Title: Proteome of mouse CD4+ T cells from wild-type and Foxk1-knockout mice, resting and after 24 and 48 h of CD3/CD28 activation (1 to 260 of 2860)

CD4+ T cells were purified from the spleen and lymph nodes of wild-type and Foxk1-deficient mice. They were analysed either unstimulated or after 24 or 48 hours of stimulation through the T cell receptor complex (anti-CD3) and the co-stimulatory receptor CD28. FOXK1 is a forkhead-family transcription factor that has been linked to the control of cellular metabolism, including glycolysis and autophagy, and the study asks how its loss affects T cell activation.

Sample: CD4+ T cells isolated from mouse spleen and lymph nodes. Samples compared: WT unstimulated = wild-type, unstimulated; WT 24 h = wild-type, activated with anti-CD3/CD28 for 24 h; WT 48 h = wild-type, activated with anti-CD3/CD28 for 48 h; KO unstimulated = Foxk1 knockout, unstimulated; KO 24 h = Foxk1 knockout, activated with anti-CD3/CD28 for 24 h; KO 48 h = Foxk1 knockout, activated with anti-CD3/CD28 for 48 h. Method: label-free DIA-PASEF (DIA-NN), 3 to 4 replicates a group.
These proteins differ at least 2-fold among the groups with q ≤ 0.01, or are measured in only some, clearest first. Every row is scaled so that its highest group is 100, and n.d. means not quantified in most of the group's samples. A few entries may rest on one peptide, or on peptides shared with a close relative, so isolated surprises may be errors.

Gene	Protein id	Protein name	WT unstimulated	WT 24 h	WT 48 h	KO unstimulated	KO 24 h	KO 48 h
Irf4	Q64287	Interferon regulatory factor 4	4	100	61	6	84	68
Tfrc	Q62351	Transferrin receptor protein 1	5	58	86	5	48	100
Uhrf1	Q8VDF2	E3 ubiquitin-protein ligase UHRF1	11	83	91	8	61	100
Kpna2	P52293	Importin subunit alpha-1	7	42	100	6	25	90
Rrm2	P11157	Ribonucleoside-diphosphate reductase subunit M2	7	76	100	4	36	93
Pyhin1	Q8BV49	Pyrin and HIN domain-containing protein 1	99	34	7	100	36	9
Tyms	P07607	Thymidylate synthase	11	52	100	8	33	99
Lmna	P48678	Prelamin-A/C	69	16	4	100	24	6
Slc39a8	Q91W10	Metal cation symporter ZIP8	3	64	8	3	100	23
Lad1	P57016	Ladinin-1	7	58	100	6	51	77
Mecp2	Q9Z2D6	Methyl-CpG-binding protein 2	85	29	9	100	37	11
Vim	P20152	Vimentin	100	43	12	99	45	19
Bcat1	P24288	Branched-chain-amino-acid aminotransferase, cytosolic	5	66	100	n.d.	52	80
Gzma	P11032	Granzyme A	45	13	4	100	31	9
S100a4	P07091	Protein S100-A4	70	27	6	100	39	9
S100a6	P14069	Protein S100-A6	67	24	3	100	31	7
Fancd2	Q80V62	Fanconi anemia group D2 protein homolog	6	46	81	n.d.	28	100
Arhgef18	Q6P9R4	Rho guanine nucleotide exchange factor 18	100	34	9	99	40	15
Ube2s	Q921J4	Ubiquitin-conjugating enzyme E2 S	11	44	98	6	26	100
Mcm10	Q0VBD2	Protein MCM10 homolog	7	84	95	7	61	100
Dut	Q9CQ43	Deoxyuridine 5'-triphosphate nucleotidohydrolase	10	44	100	8	29	98
Plk1	Q07832	Serine/threonine-protein kinase PLK1	9	32	100	10	15	81
Hmgcr	Q01237	3-hydroxy-3-methylglutaryl-coenzyme A reductase	6	91	93	n.d.	75	100
Cdkn1b	P46414	Cyclin-dependent kinase inhibitor 1B	90	15	6	100	19	7
Il2ra	P01590	Interleukin-2 receptor subunit alpha	6	59	94	6	56	100
Rrm1	P07742	Ribonucleoside-diphosphate reductase large subunit	16	51	95	12	39	100
Alox5ap	P30355	Arachidonate 5-lipoxygenase-activating protein	70	19	3	100	35	9
H1-0	P10922	Histone H1.0	95	15	5	100	21	4
Fcer1g	P20491	High affinity immunoglobulin epsilon receptor subunit gamma	50	9	5	100	26	8
Rigi	Q6Q899	Antiviral innate immune response receptor RIG-I	100	42	13	86	45	17
Ca1	P13634	Carbonic anhydrase 1	100	18	8	94	21	9
Hells	Q60848	Lymphocyte-specific helicase	15	71	91	11	52	100
Cyp51a1	Q8K0C4	Lanosterol 14-alpha demethylase	10	55	100	11	48	95
Orc6	Q9WUJ8	Origin recognition complex subunit 6	14	92	100	10	66	99
Rasgrp2	Q9QUG9	RAS guanyl-releasing protein 2	100	41	12	83	46	16
Fga	E9PV24	Fibrinogen alpha chain	65	18	6	100	31	11
Incenp	Q9WU62	Inner centromere protein	13	41	100	11	23	90
Pdlim4	P70271	PDZ and LIM domain protein 4	73	30	8	100	42	14
Tdrp	Q8C5P7	Testis development-related protein	100	35	11	93	40	12
Rasa3	Q60790	Ras GTPase-activating protein 3	98	34	13	100	45	16
Top2a	Q01320	DNA topoisomerase 2-alpha	17	38	96	14	23	100
Gbp5	Q8CFB4	Guanylate-binding protein 5	14	92	57	16	100	79
Fgb	Q8K0E8	Fibrinogen beta chain	67	20	9	100	31	11
Rad51ap1	Q8C551	RAD51-associated protein 1	12	61	100	9	39	95
Rilpl2	Q99LE1	RILP-like protein 2	6	66	88	12	72	100
Pf4	Q9Z126	Platelet factor 4	72	16	4	100	14	5
Hmox1	P14901	Heme oxygenase 1	36	7	6	100	9	6
Pclaf	Q9CQX4	PCNA-associated factor	4	63	89	4	33	100
Blvrb	Q923D2	Flavin reductase (NADPH)	60	18	8	100	25	11
Lyz2	P08905	Lysozyme C-2	52	6	4	100	11	n.d.
Idi1	P58044	Isopentenyl-diphosphate Delta-isomerase 1	14	58	100	12	50	82
Tnfsf11	O35235	Tumor necrosis factor ligand superfamily member 11	8	42	100	n.d.	35	67
Ubap2	Q91VX2	Ubiquitin-associated protein 2	15	67	100	14	47	85
Tnfrsf4	P47741	Tumor necrosis factor receptor superfamily member 4	7	42	100	15	33	58
Il16	O54824	Pro-interleukin-16	100	46	17	81	47	17
Thbs1	P35441	Thrombospondin-1	88	31	10	100	37	13
Cdk1	P11440	Cyclin-dependent kinase 1	14	37	100	11	23	94
Larp4	Q8BWW4	La-related protein 4	13	71	100	11	55	80
Stom	P54116	Stomatin	78	23	12	100	38	16
C4b	P01029	Complement C4-B	7	61	16	8	100	29
Naga	Q9QWR8	Alpha-N-acetylgalactosaminidase	72	25	13	100	27	12
Epsti1	Q8VDI1	Epithelial-stromal interaction protein 1	100	15	9	84	13	9
Sp100	O35892	Nuclear autoantigen Sp-100	100	40	13	100	50	16
Cmpk2	Q3U5Q7	UMP-CMP kinase 2, mitochondrial	85	36	13	100	49	18
Hirip3	Q8BLH7	HIRA-interacting protein 3	13	51	100	12	37	74
A2m	Q6GQT1	Alpha-2-macroglobulin-P	4	62	14	7	100	31
Mki67	E9PVX6	Proliferation marker protein Ki-67	23	26	100	23	16	92
Gins1	Q9CZ15	DNA replication complex GINS protein PSF1	10	57	94	15	56	100
Sfxn3	Q91V61	Sideroflexin-3	94	49	17	100	71	31
Lss	Q8BLN5	Lanosterol synthase	8	61	100	13	46	92
Nt5e	Q61503	5'-nucleotidase	100	49	12	98	56	16
Ripor2	Q80U16	Rho family-interacting cell polarization regulator 2	100	24	9	86	30	13
Hk2	O08528	Hexokinase-2	8	49	100	14	36	71
Ttc38	A3KMP2	Tetratricopeptide repeat protein 38	100	29	13	89	31	16
Sqor	Q9R112	Sulfide:quinone oxidoreductase, mitochondrial	80	35	12	100	47	20
Hexb	P20060	Beta-hexosaminidase subunit beta	76	34	14	100	40	16
Asah1	Q9WV54	Acid ceramidase	54	21	16	100	29	19
Lyar	Q08288	Cell growth-regulating nucleolar protein	20	59	100	16	49	92
Hp1bp3	Q3TEA8	Heterochromatin protein 1-binding protein 3	100	36	14	100	42	19
Pabpc4	A3KFU5	Polyadenylate-binding protein	21	80	100	16	63	90
Gtse1	Q8R080	G2 and S phase-expressed protein 1	6	52	98	n.d.	28	100
Acss2	Q9QXG4	Acetyl-coenzyme A synthetase, cytoplasmic	100	48	17	83	53	20
H2-Eb1	P04231	H-2 class II histocompatibility antigen, E-S beta chain	39	8	3	100	17	3
Iigp1	Q9QZ85	Interferon-inducible GTPase 1	17	62	76	10	57	100
Slc1a5	P51912	Neutral amino acid transporter B(0)	14	75	100	17	53	80
F2	P19221	Prothrombin	8	54	20	16	100	28
Uaca	Q8CGB3	Uveal autoantigen with coiled-coil domains and ankyrin repeats	100	16	6	99	36	17
Lag3	Q61790	Lymphocyte activation gene 3 protein	n.d.	44	31	11	100	59
Ercc6l	Q8BHK9	DNA excision repair protein ERCC-6-like	14	49	100	14	38	90
Apob	E9Q414	Apolipoprotein B-100	8	68	34	n.d.	100	37
Lig1	P37913	DNA ligase 1	22	62	100	20	43	91
Ngp	O08692	Neutrophilic granule protein	63	n.d.	n.d.	100	4	n.d.
Serpinb1a	Q9D154	Leukocyte elastase inhibitor A	79	31	13	100	40	17
Chmp1b1	Q99LU0	Charged multivesicular body protein 1B1	100	32	7	100	45	12
Cd74	P04441	H-2 class II histocompatibility antigen gamma chain	40	18	11	100	26	16
Acss1	Q99NB1	Acetyl-coenzyme A synthetase 2-like, mitochondrial	89	39	15	100	41	18
Ncaph	Q8C156	Condensin complex subunit 2	21	41	100	18	31	90
Tk1	P04184	Thymidine kinase, cytosolic	21	49	96	10	31	100
Iglv1	A0A075B664	Immunoglobulin lambda variable 1	79	17	6	100	18	6
Impdh2	P24547	Inosine-5'-monophosphate dehydrogenase 2	25	70	91	22	68	100
Vrk3	Q8K3G5	Serine/threonine-protein kinase VRK3	98	44	16	100	53	20
Fam111a	Q9D2L9	Serine protease FAM111A	12	62	100	9	38	100
Ncapd2	Q8K2Z4	Condensin complex subunit 1	21	39	96	19	30	100
Atp2a3	Q64518	Sarcoplasmic/endoplasmic reticulum calcium ATPase 3	86	34	14	100	39	18
Chdh	Q8BJ64	Choline dehydrogenase, mitochondrial	100	34	13	78	40	13
Irf8	P23611	Interferon regulatory factor 8	14	75	100	21	58	90
Mthfd2	P18155	Bifunctional methylenetetrahydrofolate dehydrogenase/cyclohydrolase, mitochondrial	21	51	100	17	42	81
Plg	P20918	Plasminogen	13	78	22	11	100	30
Ifit1	Q64282	Antiviral innate immune response effector IFIT1	100	36	14	79	34	12
Kif20a	P97329	Kinesin-like protein KIF20A	12	46	94	n.d.	28	100
Eef1b	O70251	Elongation factor 1-beta	21	75	100	16	62	99
Fth1	P09528	Ferritin heavy chain	70	27	16	100	36	17
Nucks1	Q80XU3	Nuclear ubiquitous casein and cyclin-dependent kinase substrate 1	100	18	6	81	20	10
Trp53i11	Q4QQM4	Tumor protein p53-inducible protein 11	67	21	11	100	30	16
Tpx2	A2APB8	Targeting protein for Xklp2	16	47	100	16	27	94
Pea15	Q62048	Astrocytic phosphoprotein PEA-15	80	36	11	100	35	15
Gzmb	P04187	Granzyme B(G,H)	15	34	59	18	39	100
Hbb-bs	A8DUK4	Beta-globin	22	3	1	100	24	7
H1-2	P15864	Histone H1.2	89	35	18	100	39	20
Add3	Q9QYB5	Gamma-adducin	100	47	21	88	50	23
Ybx3	Q9JKB3	Y-box-binding protein 3	23	79	100	18	73	93
Kctd12	Q6WVG3	BTB/POZ domain-containing protein KCTD12	64	27	10	100	29	12
Slc7a5	Q9Z127	Large neutral amino acids transporter small subunit 1	18	70	100	17	47	74
C3	P01027	Complement C3	13	56	16	16	100	24
Rpl37	Q9D823	Large ribosomal subunit protein eL37	23	66	100	16	65	100
Mug1	P28665	Murinoglobulin-1	10	90	24	19	100	37
Aqp1	Q02013	Aquaporin-1	80	25	8	100	29	13
Chaf1b	Q9D0N7	Chromatin assembly factor 1 subunit B	18	71	100	17	51	100
Add1	Q9QYC0	Alpha-adducin	100	49	21	88	52	25
Macroh2a1	Q9QZQ8	Core histone macro-H2A.1	78	38	17	100	46	23
Treml1	Q8K558	Trem-like transcript 1 protein	58	24	7	100	27	7
Uba7	Q9DBK7	Ubiquitin-like modifier-activating enzyme 7	100	49	17	93	46	25
Anxa1	P10107	Annexin A1	67	28	11	100	44	14
H1-5	P43276	Histone H1.5	89	29	21	100	30	18
Kif11	Q6P9P6	Kinesin-like protein KIF11	12	51	93	12	31	100
Larp1	Q6ZQ58	La-related protein 1	30	75	99	25	70	100
Arhgap4	B1AUX5	Rho GTPase-activating protein 4	100	52	22	87	53	24
Akap1	O08715	A-kinase anchor protein 1, mitochondrial	17	60	98	12	53	100
Slfn1	Q9Z0I7	Schlafen family member 1	100	53	18	73	52	22
Cd69	P37217	Early activation antigen CD69	22	100	50	12	79	61
Tacc3	Q9JJ11	Transforming acidic coiled-coil-containing protein 3	10	71	100	14	48	92
Hmgcs1	Q8JZK9	Hydroxymethylglutaryl-CoA synthase, cytoplasmic	9	40	100	15	37	86
Ak4	Q9WUR9	Adenylate kinase 4, mitochondrial	n.d.	43	100	10	32	48
Anxa2	P07356	Annexin A2	84	38	19	100	56	24
Hba-a1	Q91VB8	Alpha globin 1	22	3	1	100	32	9
Pcna	P17918	Proliferating cell nuclear antigen	21	88	92	16	58	100
Lmnb2	P21619	Lamin-B2	87	38	20	100	41	22
Kif4	P33174	Chromosome-associated kinesin KIF4	18	30	100	16	16	73
Rps26	P62855	Small ribosomal subunit protein eS26	21	30	100	8	13	80
Ncapg	E9PWG6	Non-SMC condensin I complex, subunit G	23	35	100	21	27	99
Sun2	Q8BJS4	SUN domain-containing protein 2	92	32	21	100	51	34
Nfkbid	Q2TB02	NF-kappa-B inhibitor delta	9	100	96	21	83	88
Fasn	P19096	Fatty acid synthase	25	72	100	22	51	85
H2bc21	Q64524	Histone H2B type 2-E	100	30	15	75	30	11
Csprs	Q99388	Component of Sp100-rs	74	26	10	100	33	10
Gsn	P13020	Gelsolin	90	47	16	100	89	31
Tbx21	Q9JKD8	T-box transcription factor TBX21	21	62	88	18	58	100
Epx	P49290	Eosinophil peroxidase	54	23	5	100	40	11
Dnmt3a	O88508	DNA (cytosine-5)-methyltransferase 3A	22	68	100	20	49	81
Nfkb2	Q9WTK5	Nuclear factor NF-kappa-B p100 subunit	26	64	100	23	54	73
Trip13	Q3UA06	Pachytene checkpoint protein 2 homolog	21	50	98	17	38	100
Eif2a	Q8BJW6	Eukaryotic translation initiation factor 2A	28	72	100	24	56	88
Asf1b	Q9DAP7	Histone chaperone ASF1B	23	79	94	16	49	100
Itpr3	P70227	Inositol 1,4,5-trisphosphate-gated calcium channel ITPR3	96	41	25	100	45	26
Znhit6	Q3UFB2	Box C/D snoRNA protein 1	26	100	98	22	89	97
Csde1	Q91W50	Cold shock domain-containing protein E1	28	81	100	26	73	86
Nop2	Q922K7	28S rRNA (cytosine-C(5))-methyltransferase	26	73	100	26	59	91
Plbd1	Q8VCI0	Phospholipase B-like 1	59	14	n.d.	100	24	7
Ftl1	P29391	Ferritin light chain 1	51	23	12	100	28	15
Ccnb1	P24860	G2/mitotic-specific cyclin-B1	6	31	100	4	15	87
Ehd3	Q9QXY6	EH domain-containing protein 3	100	46	20	92	52	22
Crip1	P63254	Cysteine-rich protein 1	94	39	18	100	47	27
Ly6d	P35459	Lymphocyte antigen 6D	46	19	7	100	31	16
Ccdc50	Q810U5	Coiled-coil domain-containing protein 50	17	54	100	17	55	83
Ighm	P01872	Immunoglobulin heavy constant mu	100	29	6	65	22	6
Hsd17b11	Q9EQ06	Estradiol 17-beta-dehydrogenase 11	81	33	17	100	44	19
Cbr1	P48758	Carbonyl reductase [NADPH] 1	96	46	20	100	52	23
Cad	B2RQC6	Multifunctional protein CAD	29	81	100	26	71	100
Prg2	Q61878	Bone marrow proteoglycan	51	13	3	100	20	7
Slc29a1	Q9JIM1	Equilibrative nucleoside transporter 1	21	99	70	24	100	89
Gbp2	Q9Z0E6	Guanylate-binding protein 2	24	92	78	22	80	100
Nolc1	E9Q5C9	Nucleolar and coiled-body phosphoprotein 1	23	73	98	28	65	100
Cdca2	Q14B71	Cell division cycle-associated protein 2	n.d.	35	99	14	24	100
Cdk4	P30285	Cyclin-dependent kinase 4	27	92	88	22	91	100
Pinx1	Q9CZX5	PIN2/TERF1-interacting telomerase inhibitor 1	26	76	100	23	75	84
Vnn1	Q9Z0K8	Pantetheinase	16	53	14	11	100	27
Pmvk	Q9D1G2	Phosphomevalonate kinase	12	47	100	12	42	75
Acox3	Q9EPL9	Peroxisomal acyl-coenzyme A oxidase 3	79	44	21	100	52	25
Smc2	Q8CG48	Structural maintenance of chromosomes protein 2	31	55	100	26	43	95
Apoe	P08226	Apolipoprotein E	77	22	11	100	30	14
Pola1	P33609	DNA polymerase alpha catalytic subunit	23	61	100	23	47	98
Psat1	Q99K85	Phosphoserine aminotransferase	26	74	100	20	55	98
Tnnt3	Q9QZ47	Troponin T, fast skeletal muscle	13	3	<1	100	20	4
Ipo7	Q9EPL8	Importin-7	22	65	100	20	57	97
Vsir	Q9D659	V-type immunoglobulin domain-containing suppressor of T-cell activation	100	66	17	95	81	21
Kif15	Q6P9L6	Kinesin-like protein KIF15	20	44	100	18	25	87
Ipo5	Q8BKC5	Importin-5	25	77	100	21	61	98
Cyp2s1	Q9DBX6	Cytochrome P450 2S1	91	44	12	100	45	17
Arhgap15	Q811M1	Rho GTPase-activating protein 15	100	49	25	82	47	25
Slc25a24	Q8BMD8	Mitochondrial adenyl nucleotide antiporter SLC25A24	97	42	20	100	53	30
Hsd11b1	P50172	11-beta-hydroxysteroid dehydrogenase 1	97	40	11	100	46	12
Tnfrsf18	O35714	Tumor necrosis factor receptor superfamily member 18	20	58	100	16	31	89
Cdc34	Q8CFI2	Ubiquitin-conjugating enzyme E2 R1	25	83	100	23	69	98
Hat1	Q8BY71	Histone acetyltransferase type B catalytic subunit	17	71	98	18	55	100
Senp7	Q8BUH8	Sentrin-specific protease 7	100	38	21	87	39	20
Cluh	A0A0R4J140	Clustered mitochondria protein homolog	21	96	85	15	81	100
Slfn5	Q8CBA2	Schlafen family member 5	100	39	25	100	51	18
Art2b	O35975	T-cell ecto-ADP-ribosyltransferase 2	100	22	9	82	n.d.	n.d.
Acp5	Q05117	Tartrate-resistant acid phosphatase type 5	84	16	12	100	18	15
Donson	Q9QXP4	Protein downstream neighbor of Son	13	49	100	17	20	76
Itga2b	Q9QUM0	Integrin alpha-IIb	75	28	13	100	39	18
Umps	P13439	Uridine 5'-monophosphate synthase	32	87	100	28	81	100
Snx9	Q91VH2	Sorting nexin-9	23	54	75	28	76	100
Ighv5-12	A0A075B5Q4	Immunoglobulin heavy variable 5-12	4	100	19	4	68	27
Igkv1-110	A0A0B4J1I0	Immunoglobulin kappa variable 1-99	88	24	9	100	39	13
Arhgap45	Q3TBD2	Rho GTPase-activating protein 45	100	56	26	84	54	29
Dpp7	Q9ET22	Dipeptidyl peptidase 2	88	33	11	100	40	15
Eif4enif1	Q9EST3	Eukaryotic translation initiation factor 4E transporter	29	77	87	26	75	100
Gbp9	Q8BTS3	Guanylate-binding protein 9	100	59	24	86	67	34
Klhdc4	Q921I2	Kelch domain-containing protein 4	26	79	100	23	65	79
Fmo5	P97872	Flavin-containing monooxygenase 5	78	37	16	100	66	28
Znf512	Q69Z99	Zinc finger protein 512	98	44	26	100	54	31
Igf2bp3	Q9CPN8	Insulin-like growth factor 2 mRNA-binding protein 3	17	39	100	n.d.	36	77
Itm2a	Q61500	Integral membrane protein 2A	17	91	69	16	100	80
G3bp2	P97379	Ras GTPase-activating protein-binding protein 2	29	73	100	27	71	98
Mcm4	P49717	DNA replication licensing factor MCM4	31	80	99	29	75	100
Egr1	P08046	Early growth response protein 1	17	78	98	29	74	100
Ahnak	E9Q616	AHNAK nucleoprotein (desmoyokin)	80	28	24	100	38	25
Slc4a7	Q8BTY2	Sodium bicarbonate cotransporter 3	20	52	100	19	39	76
Iglc2	P01844	Ig lambda-2 chain C region	100	22	9	99	34	11
Anxa5	P48036	Annexin A5	85	46	23	100	57	29
Pitpnb	P53811	Phosphatidylinositol transfer protein beta isoform	31	65	100	27	57	87
Ipo11	Q8K2V6	Importin-11	24	72	93	24	59	100
Smarca2	Q6DIC0	SWI/SNF-related matrix-associated actin-dependent regulator of chromatin subfamily A member 2	100	37	21	97	47	22
Dgka	O88673	Diacylglycerol kinase alpha	100	53	26	73	52	35
Hsdl1	Q8BTX9	Inactive hydroxysteroid dehydrogenase-like protein 1	99	58	22	100	55	26
Hjurp	Q6PG16	Holliday junction recognition protein	24	35	100	13	25	81
Prim1	P20664	DNA primase small subunit	26	73	100	26	51	91
Coro7	Q9D2V7	Coronin-7	100	46	27	85	46	29
Lmnb1	P14733	Lamin-B1	84	37	25	100	39	27
Parp3	Q3ULW8	Protein mono-ADP-ribosyltransferase PARP3	100	51	24	77	57	32
Cd200	O54901	OX-2 membrane glycoprotein	21	62	100	22	47	67
Slc2a1	P17809	Solute carrier family 2, facilitated glucose transporter member 1	19	44	100	19	33	70
Far1	Q922J9	Fatty acyl-CoA reductase 1	24	74	100	29	59	100
Iars1	Q8BU30	Isoleucine--tRNA ligase, cytoplasmic	33	78	100	30	68	82
Arhgap25	Q8BYW1	Rho GTPase-activating protein 25	100	48	25	90	53	29
Wdhd1	P59328	WD repeat and HMG-box DNA-binding protein 1	26	62	100	21	48	96
Itgb3	O54890	Integrin beta-3	89	28	21	100	36	21
Rassf2	Q8BMS9	Ras association domain-containing protein 2	100	46	22	99	47	24
Lasp1	Q61792	LIM and SH3 domain protein 1	100	47	28	86	45	30
Eea1	Q8BL66	Early endosome antigen 1	25	53	100	25	45	73
Ear6	Q923L7	Ear6 protein	43	7	24	100	15	10
G3bp1	P97855	Ras GTPase-activating protein-binding protein 1	29	93	99	26	78	100
Kbtbd11	Q8BNW9	Kelch repeat and BTB domain-containing protein 11	100	51	25	86	53	29
Txlna	Q6PAM1	Alpha-taxilin	28	75	100	24	63	88
Idh1	O88844	Isocitrate dehydrogenase [NADP] cytoplasmic	77	31	24	100	38	22
Cyth4	Q80YW0	Cytohesin-4	95	61	22	100	72	37
Chtf18	Q8BIW9	Chromosome transmission fidelity protein 18 homolog	27	78	99	24	56	100
Uck2	Q99PM9	Uridine-cytidine kinase 2	23	90	99	23	81	100
Tmem63a	Q91YT8	Mechanosensitive cation channel TMEM63A	85	46	17	100	48	23

Activation markers such as Irf4, the IL-2 receptor alpha chain (Il2ra) and the transferrin receptor (Tfrc) are low in resting cells and rise on stimulation in both genotypes. Enzymes of DNA synthesis and S-phase or mitosis proteins (Rrm2, Tyms, Dut, Uhrf1, Plk1) peak at 48 h, consistent with cells entering proliferation. Resting-cell proteins such as the CDK inhibitor p27 (Cdkn1b), S100a4, S100a6 and vimentin are highest before stimulation. The resting cells were freshly isolated, whereas activated cells had spent time in culture, so some differences reflect culture as well as activation.